Title: Protein composition of human bronchoalveolar lavage fluid in COVID-19, other viral and bacterial pneumonia, ventilated ICU controls and healthy volunteers

Bronchoalveolar lavage recovers the fluid lining the airways and alveoli by instilling and re-aspirating saline through a bronchoscope. Samples here come from the first lavage of mechanically ventilated intensive-care patients with COVID-19, non-COVID viral pneumonia, bacterial or other non-viral pneumonia, or respiratory failure without pneumonia, plus lavage from healthy volunteers. In injured lungs the lavage proteome mixes locally produced proteins with plasma proteins that leak across a damaged alveolar–capillary barrier.

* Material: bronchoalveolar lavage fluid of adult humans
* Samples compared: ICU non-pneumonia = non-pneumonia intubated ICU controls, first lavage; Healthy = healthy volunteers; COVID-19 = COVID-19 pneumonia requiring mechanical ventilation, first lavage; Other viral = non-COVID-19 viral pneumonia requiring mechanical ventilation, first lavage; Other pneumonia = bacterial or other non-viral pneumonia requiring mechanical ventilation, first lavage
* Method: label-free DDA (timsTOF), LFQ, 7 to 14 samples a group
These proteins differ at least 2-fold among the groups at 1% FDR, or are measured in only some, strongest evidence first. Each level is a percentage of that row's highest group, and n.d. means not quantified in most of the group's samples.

gene_name	protein_name	ICU non-pneumonia	Healthy	COVID-19	Other viral	Other pneumonia
PEBP4	Phosphatidylethanolamine-binding protein 4	<1	100	<1	2	n.d.
SFTPD	Pulmonary surfactant-associated protein D	2	100	<1	<1	<1
SFTPA1/SFTPA2	Pulmonary surfactant-associated protein A1	2	100	2	2	2
CTSH	Pro-cathepsin H	10	100	2	4	1
CRTAC1	Cartilage acidic protein 1	n.d.	100	n.d.	n.d.	<1
H2AC11/H2AC14/H2AC12/…	Histone H2A type 1	17	2	57	24	100
AGER	Advanced glycosylation end product-specific receptor	2	100	n.d.	n.d.	n.d.
FABP4	Fatty acid-binding protein, adipocyte	17	100	<1	18	n.d.
FGA	Fibrinogen alpha chain	71	3	100	85	46
ICAM1	Intercellular adhesion molecule 1	16	100	14	6	4
VASP	Vasodilator-stimulated phosphoprotein	14	1	55	19	100
FBP1	Fructose-1,6-bisphosphatase 1	20	100	3	15	4
IGLC3	Immunoglobulin lambda constant 3	8	100	15	16	2
MPO	Myeloperoxidase	4	<1	20	7	100
HMGB2	High mobility group protein B2	18	2	38	35	100
SUSD2	Sushi domain-containing protein 2	8	100	n.d.	2	n.d.
ITIH4	ITIH4 protein	70	4	78	100	47
IGHV3-72	Immunoglobulin heavy variable 3-72	8	100	19	16	5
JCHAIN	Immunoglobulin J chain	11	100	29	12	5
VIM	Vimentin	43	6	39	58	100
S100A8	Protein S100-A8	45	8	79	29	100
CD44	CD44 antigen	13	100	13	20	12
CTSG	Cathepsin G	3	n.d.	20	4	100
ACTN1	Alpha-actinin-1	37	3	25	15	100
S100A9	Protein S100-A9	48	16	97	99	100
TUBB4B	Tubulin beta-4B chain	71	7	27	42	100
PEBP1	Phosphatidylethanolamine-binding protein 1	45	100	28	15	11
MSLN	Mesothelin	31	100	10	9	11
SDCBP	Syntenin-1	9	100	30	14	35
SELENBP1	Methanethiol oxidase	91	100	5	12	3
IGHG2	Immunoglobulin heavy constant gamma 2	15	100	11	22	6
IGHA1	Immunoglobulin heavy constant alpha 1	28	100	32	14	14
CD55	Complement decay-accelerating factor	n.d.	100	n.d.	7	n.d.
MARCKS	Myristoylated alanine-rich C-kinase substrate	25	9	100	38	62
TPPP3	Tubulin polymerization-promoting protein family member 3	34	100	23	34	14
LSP1	Lymphocyte-specific protein 1	10	9	42	22	100
SCGB1A1	Uteroglobin	11	100	14	21	16
QSOX1	Sulfhydryl oxidase 1	35	100	22	9	12
CORO1A	Coronin-1A	28	11	95	18	100
IGKV4-1	Immunoglobulin kappa variable 4-1	9	100	11	19	9
FTL	Ferritin light chain	100	8	33	41	34
TPM3	Tropomyosin alpha-3 chain	29	11	49	21	100
TF	Serotransferrin	17	100	35	17	22
PIGR	Polymeric immunoglobulin receptor	23	100	20	22	14
LGALS3BP	Galectin-3-binding protein	34	100	17	20	15
PLG	Plasminogen	30	9	100	40	44
FGB	Fibrinogen beta chain	68	14	97	100	79
IGKV2D-28/IGKV2-28/IGKV2D-40/…	Immunoglobulin kappa variable 2D-28	8	100	34	11	12
H4C1	Histone H4	9	8	49	17	100
CAT	Catalase	31	11	68	100	67
A2M	Alpha-2-macroglobulin	89	15	100	92	52
NPC2	NPC intracellular cholesterol transporter 2	9	100	24	12	16
DSTN	Destrin	38	100	10	n.d.	16
CAST	Calpastatin	52	13	43	100	54
CALM1	Calmodulin	31	100	21	18	28
E7ETN3	Complement C2	n.d.	100	19	13	n.d.
S100P	Protein S100-P	28	13	60	39	100
FGG	Fibrinogen gamma chain	100	11	86	76	82
ARHGDIB	Rho GDP-dissociation inhibitor 2	28	16	87	44	100
ANXA2/ANXA2P2	Annexin A2	47	100	17	13	15
ACTA1/ACTC1/ACTA2/…	Actin, alpha skeletal muscle	44	17	62	41	100
BASP1	Brain acid soluble protein 1	35	23	69	58	100
CFL1	Cofilin-1	65	100	15	30	29
PRSS8	Prostasin	21	100	18	17	n.d.
FAM3C	Protein FAM3C	19	100	n.d.	48	n.d.
ARPC1B	Actin-related protein 2/3 complex subunit 1B	28	20	57	19	100
MYH9	Myosin-9	38	24	44	57	100
HLA-DRA	HLA class II histocompatibility antigen, DR alpha chain	29	100	n.d.	n.d.	n.d.
EIF2S2	Eukaryotic translation initiation factor 2 subunit 2	59	n.d.	49	100	76

In healthy volunteers, surfactant proteins SP-A and SP-D, the alveolar type I cell marker AGER and PEBP4 are highest, while fibrinogen is low. This fits an intact barrier with little plasma leakage. In bacterial or other non-viral pneumonia, neutrophil granule and extracellular-trap components peak, including myeloperoxidase, cathepsin G, S100A8, HMGB2 and histone H2A. The healthy volunteers were recruited at a different centre, were not intubated and were lavaged under a slightly different protocol, so part of their difference from the ICU groups may reflect these factors.